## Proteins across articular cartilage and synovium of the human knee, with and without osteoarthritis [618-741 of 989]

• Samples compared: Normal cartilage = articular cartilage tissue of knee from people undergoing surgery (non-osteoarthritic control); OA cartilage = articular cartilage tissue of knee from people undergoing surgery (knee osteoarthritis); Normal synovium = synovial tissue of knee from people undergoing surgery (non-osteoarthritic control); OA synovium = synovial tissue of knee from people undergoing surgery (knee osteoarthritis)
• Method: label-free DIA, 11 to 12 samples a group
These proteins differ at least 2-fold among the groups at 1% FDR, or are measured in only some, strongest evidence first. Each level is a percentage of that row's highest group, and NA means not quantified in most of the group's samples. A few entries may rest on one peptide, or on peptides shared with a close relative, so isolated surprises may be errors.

• MME — Normal cartilage = 100, OA cartilage = 84, Normal synovium = 55, OA synovium = 41
• TNFAIP8L2 — Normal cartilage = 45, OA cartilage = 40, Normal synovium = 51, OA synovium = 100
• HSPG2 — Normal cartilage = 100, OA cartilage = 100, Normal synovium = 79, OA synovium = 40
• LGMN — Normal cartilage = 43, OA cartilage = 40, Normal synovium = 64, OA synovium = 100
• SUSD2 — Normal cartilage = 40, OA cartilage = 47, Normal synovium = 100, OA synovium = 90
• EDF1 — Normal cartilage = 100, OA cartilage = 93, Normal synovium = 37, OA synovium = 52
• SLC4A1 — Normal cartilage = 84, OA cartilage = 100, Normal synovium = 25, OA synovium = 24
• BMP1 — Normal cartilage = 72, OA cartilage = 100, Normal synovium = 39, OA synovium = 33
• IGLV3-9 — Normal cartilage = 100, OA cartilage = 100, Normal synovium = 45, OA synovium = 28
• COL6A3 — Normal cartilage = 62, OA cartilage = 78, Normal synovium = 100, OA synovium = 28
• PLEK — Normal cartilage = 41, OA cartilage = 49, Normal synovium = 60, OA synovium = 100
• LAMTOR3 — Normal cartilage = 100, OA cartilage = 60, Normal synovium = 72, OA synovium = 40
• EMILIN2 — Normal cartilage = 39, OA cartilage = 45, Normal synovium = 100, OA synovium = 76
• KRT8 — Normal cartilage = 80, OA cartilage = 100, Normal synovium = 21, OA synovium = NA
• CYBRD1 — Normal cartilage = 49, OA cartilage = 55, Normal synovium = 100, OA synovium = 29
• GNAI1 — Normal cartilage = 100, OA cartilage = 99, Normal synovium = 45, OA synovium = 33
• IGHV3-73 — Normal cartilage = 100, OA cartilage = 100, Normal synovium = 53, OA synovium = 32
• PXYLP1 — Normal cartilage = 100, OA cartilage = 67, Normal synovium = NA, OA synovium = 29
• VCAM1 — Normal cartilage = 63, OA cartilage = 46, Normal synovium = 36, OA synovium = 100
• CALHM5 — Normal cartilage = 96, OA cartilage = 100, Normal synovium = 94, OA synovium = 40
• APOC2 — Normal cartilage = 93, OA cartilage = 100, Normal synovium = NA, OA synovium = 31
• LAMA2 — Normal cartilage = 87, OA cartilage = 62, Normal synovium = 100, OA synovium = 30
• TAGLN2 — Normal cartilage = 57, OA cartilage = 46, Normal synovium = 100, OA synovium = 92
• NCAM2 — Normal cartilage = 89, OA cartilage = 100, Normal synovium = 43, OA synovium = 47
• SEC61A1 — Normal cartilage = 48, OA cartilage = 56, Normal synovium = 76, OA synovium = 100
• GFPT2 — Normal cartilage = 32, OA cartilage = 43, Normal synovium = 55, OA synovium = 100
• VPS37B — Normal cartilage = 100, OA cartilage = 78, Normal synovium = 49, OA synovium = 39
• NT5E — Normal cartilage = 100, OA cartilage = 100, Normal synovium = 68, OA synovium = 41
• PVR — Normal cartilage = 100, OA cartilage = 90, Normal synovium = 64, OA synovium = 49
• S1PR1 — Normal cartilage = 93, OA cartilage = 100, Normal synovium = 60, OA synovium = 45
• FLT1 — Normal cartilage = 100, OA cartilage = 95, Normal synovium = 45, OA synovium = 59
• LEPR — Normal cartilage = 100, OA cartilage = 98, Normal synovium = 43, OA synovium = NA
• EML1 — Normal cartilage = 42, OA cartilage = 41, Normal synovium = 65, OA synovium = 100
• ITIH5 — Normal cartilage = 100, OA cartilage = 80, Normal synovium = 55, OA synovium = 40
• ANK1 — Normal cartilage = 73, OA cartilage = 100, Normal synovium = 28, OA synovium = 26
• FBP2 — Normal cartilage = 33, OA cartilage = 30, Normal synovium = 46, OA synovium = 100
• THBS4 — Normal cartilage = 53, OA cartilage = 59, Normal synovium = 100, OA synovium = 23
• EFHD2 — Normal cartilage = 43, OA cartilage = 42, Normal synovium = 49, OA synovium = 100
• SLC30A7 — Normal cartilage = 42, OA cartilage = 52, Normal synovium = 70, OA synovium = 100
• MYH14 — Normal cartilage = 97, OA cartilage = 100, Normal synovium = 63, OA synovium = 32
• IGHG3 — Normal cartilage = 93, OA cartilage = 100, Normal synovium = 60, OA synovium = 37
• ME2 — Normal cartilage = 42, OA cartilage = 46, Normal synovium = 60, OA synovium = 100
• IGHV3-35 — Normal cartilage = 78, OA cartilage = 100, Normal synovium = 41, OA synovium = 35
• CRYAB — Normal cartilage = 100, OA cartilage = 52, Normal synovium = 88, OA synovium = 23
• NCF2 — Normal cartilage = 49, OA cartilage = 48, Normal synovium = 80, OA synovium = 100
• CYBC1 — Normal cartilage = 45, OA cartilage = 50, Normal synovium = 92, OA synovium = 100
• COBLL1 — Normal cartilage = 100, OA cartilage = 98, Normal synovium = 79, OA synovium = 47
• TRIM47 — Normal cartilage = 50, OA cartilage = 57, Normal synovium = 98, OA synovium = 100
• MMRN2 — Normal cartilage = 96, OA cartilage = 100, Normal synovium = 67, OA synovium = 46
• DDR2 — Normal cartilage = 99, OA cartilage = 100, Normal synovium = 60, OA synovium = 50
• NEGR1 — Normal cartilage = 32, OA cartilage = 39, Normal synovium = 100, OA synovium = 35
• PPBP — Normal cartilage = 100, OA cartilage = 75, Normal synovium = 27, OA synovium = 38
• IGKV3-20 — Normal cartilage = 100, OA cartilage = 96, Normal synovium = 61, OA synovium = 41
• RPLP0 — Normal cartilage = 48, OA cartilage = 51, Normal synovium = 79, OA synovium = 100
• PDE4D — Normal cartilage = 100, OA cartilage = 89, Normal synovium = 55, OA synovium = 46
• KANK1 — Normal cartilage = 96, OA cartilage = 100, Normal synovium = 74, OA synovium = 41
• SLC2A1 — Normal cartilage = 78, OA cartilage = 100, Normal synovium = 35, OA synovium = 31
• IGLV8-61 — Normal cartilage = 88, OA cartilage = 100, Normal synovium = 35, OA synovium = 34
• DNAJB2 — Normal cartilage = 100, OA cartilage = 91, Normal synovium = 57, OA synovium = 49
• TTR — Normal cartilage = 94, OA cartilage = 100, Normal synovium = 44, OA synovium = 41
• RFTN1 — Normal cartilage = 100, OA cartilage = 91, Normal synovium = 60, OA synovium = 45
• CNEP1R1 — Normal cartilage = 41, OA cartilage = 75, Normal synovium = 100, OA synovium = 95
• PELO — Normal cartilage = 45, OA cartilage = 74, Normal synovium = 82, OA synovium = 100
• MINPP1 — Normal cartilage = 100, OA cartilage = 100, Normal synovium = 57, OA synovium = 46
• APOF — Normal cartilage = 47, OA cartilage = 100, Normal synovium = 34, OA synovium = 31
• VAT1L — Normal cartilage = 40, OA cartilage = 36, Normal synovium = 45, OA synovium = 100
• TXNDC12 — Normal cartilage = 48, OA cartilage = 53, Normal synovium = 73, OA synovium = 100
• PIR — Normal cartilage = 98, OA cartilage = 100, Normal synovium = 88, OA synovium = 46
• SPPL2B — Normal cartilage = 89, OA cartilage = 100, Normal synovium = 44, OA synovium = 57
• IGLV7-43 — Normal cartilage = 100, OA cartilage = 100, Normal synovium = 46, OA synovium = 29
• TMOD2 — Normal cartilage = 46, OA cartilage = 50, Normal synovium = 100, OA synovium = 59
• FDFT1 — Normal cartilage = 90, OA cartilage = 100, Normal synovium = 63, OA synovium = 46
• CAP2 — Normal cartilage = 92, OA cartilage = 67, Normal synovium = 100, OA synovium = 36
• FLOT1 — Normal cartilage = 86, OA cartilage = 100, Normal synovium = 55, OA synovium = 41
• RETSAT — Normal cartilage = 100, OA cartilage = 100, Normal synovium = 67, OA synovium = 30
• CTSB — Normal cartilage = 34, OA cartilage = 35, Normal synovium = 55, OA synovium = 100
• IGLV9-49 — Normal cartilage = 81, OA cartilage = 100, Normal synovium = 47, OA synovium = 32
• CTSF — Normal cartilage = 100, OA cartilage = 91, Normal synovium = 50, OA synovium = 42
• HLA-DRA — Normal cartilage = 37, OA cartilage = 42, Normal synovium = 83, OA synovium = 100
• STK39 — Normal cartilage = 93, OA cartilage = 100, Normal synovium = 48, OA synovium = 51
• ISOC2 — Normal cartilage = 51, OA cartilage = 49, Normal synovium = 93, OA synovium = 100
• CEP135 — Normal cartilage = 100, OA cartilage = 68, Normal synovium = 40, OA synovium = 40
• AMBP — Normal cartilage = 90, OA cartilage = 100, Normal synovium = 76, OA synovium = 38
• IGLV2-11 — Normal cartilage = 73, OA cartilage = 100, Normal synovium = 62, OA synovium = 31
• TAGLN — Normal cartilage = 36, OA cartilage = 30, Normal synovium = 100, OA synovium = 63
• SMOC1 — Normal cartilage = 98, OA cartilage = 100, Normal synovium = 40, OA synovium = 51
• PLOD2 — Normal cartilage = 97, OA cartilage = 100, Normal synovium = 41, OA synovium = 57
• ABLIM1 — Normal cartilage = 87, OA cartilage = 92, Normal synovium = 100, OA synovium = 39
• CRLF1 — Normal cartilage = 100, OA cartilage = 93, Normal synovium = 33, OA synovium = 31
• HBZ — Normal cartilage = 83, OA cartilage = 100, Normal synovium = 29, OA synovium = 35
• PTGS1 — Normal cartilage = 47, OA cartilage = 49, Normal synovium = 76, OA synovium = 100
• STOM — Normal cartilage = 83, OA cartilage = 100, Normal synovium = 55, OA synovium = 40
• UQCR10 — Normal cartilage = 54, OA cartilage = 43, Normal synovium = 87, OA synovium = 100
• RBP1 — Normal cartilage = 91, OA cartilage = 100, Normal synovium = 49, OA synovium = 40
• FBXO17 — Normal cartilage = 73, OA cartilage = 100, Normal synovium = 62, OA synovium = 44
• CHRD — Normal cartilage = 68, OA cartilage = 100, Normal synovium = 42, OA synovium = 33
• NDUFS5 — Normal cartilage = 49, OA cartilage = 52, Normal synovium = 100, OA synovium = 98
• ARHGAP30 — Normal cartilage = 44, OA cartilage = 55, Normal synovium = 74, OA synovium = 100
• SLC25A19 — Normal cartilage = 42, OA cartilage = 38, Normal synovium = 49, OA synovium = 100
• NDUFA11 — Normal cartilage = 50, OA cartilage = 48, Normal synovium = 75, OA synovium = 100
• ENPP1 — Normal cartilage = 91, OA cartilage = 100, Normal synovium = 47, OA synovium = 56
• ANKH — Normal cartilage = 79, OA cartilage = 100, Normal synovium = 32, OA synovium = 56
• MYO1G — Normal cartilage = 38, OA cartilage = 42, Normal synovium = 62, OA synovium = 100
• MVP — Normal cartilage = 55, OA cartilage = 48, Normal synovium = 100, OA synovium = 74
• SNRPGP15/SNRPG — Normal cartilage = 56, OA cartilage = 49, Normal synovium = 100, OA synovium = 86
• TPD52L1 — Normal cartilage = 80, OA cartilage = 84, Normal synovium = 44, OA synovium = 100
• IGHV3-7 — Normal cartilage = 100, OA cartilage = 97, Normal synovium = 55, OA synovium = 39
• COX5B — Normal cartilage = 46, OA cartilage = 40, Normal synovium = 100, OA synovium = 90
• PTPN6 — Normal cartilage = 47, OA cartilage = 47, Normal synovium = 66, OA synovium = 100
• IGLV3-21 — Normal cartilage = 91, OA cartilage = 100, Normal synovium = 49, OA synovium = 33
• HPX — Normal cartilage = 100, OA cartilage = 98, Normal synovium = 59, OA synovium = 37
• PMF1 — Normal cartilage = 100, OA cartilage = NA, Normal synovium = 52, OA synovium = 46
• IGLV5-45 — Normal cartilage = 84, OA cartilage = 100, Normal synovium = 57, OA synovium = 37
• RAC3 — Normal cartilage = 100, OA cartilage = 94, Normal synovium = 66, OA synovium = 38
• COX7A1 — Normal cartilage = 50, OA cartilage = 39, Normal synovium = 100, OA synovium = 82
• KCNMA1 — Normal cartilage = 100, OA cartilage = 96, Normal synovium = 58, OA synovium = 44
• LCAT — Normal cartilage = 91, OA cartilage = 100, Normal synovium = 54, OA synovium = 37
• NID1 — Normal cartilage = 100, OA cartilage = 74, Normal synovium = 74, OA synovium = 28
• ASAP3 — Normal cartilage = 47, OA cartilage = 65, Normal synovium = 100, OA synovium = 76
• PPP1R2 — Normal cartilage = 73, OA cartilage = 100, Normal synovium = 47, OA synovium = 48
• ALDH4A1 — Normal cartilage = 100, OA cartilage = 93, Normal synovium = 58, OA synovium = 34
• NEXN — Normal cartilage = 38, OA cartilage = 49, Normal synovium = 100, OA synovium = 48
• CFI — Normal cartilage = 90, OA cartilage = 100, Normal synovium = 46, OA synovium = 37
• PHLDB2 — Normal cartilage = 48, OA cartilage = 65, Normal synovium = 100, OA synovium = 77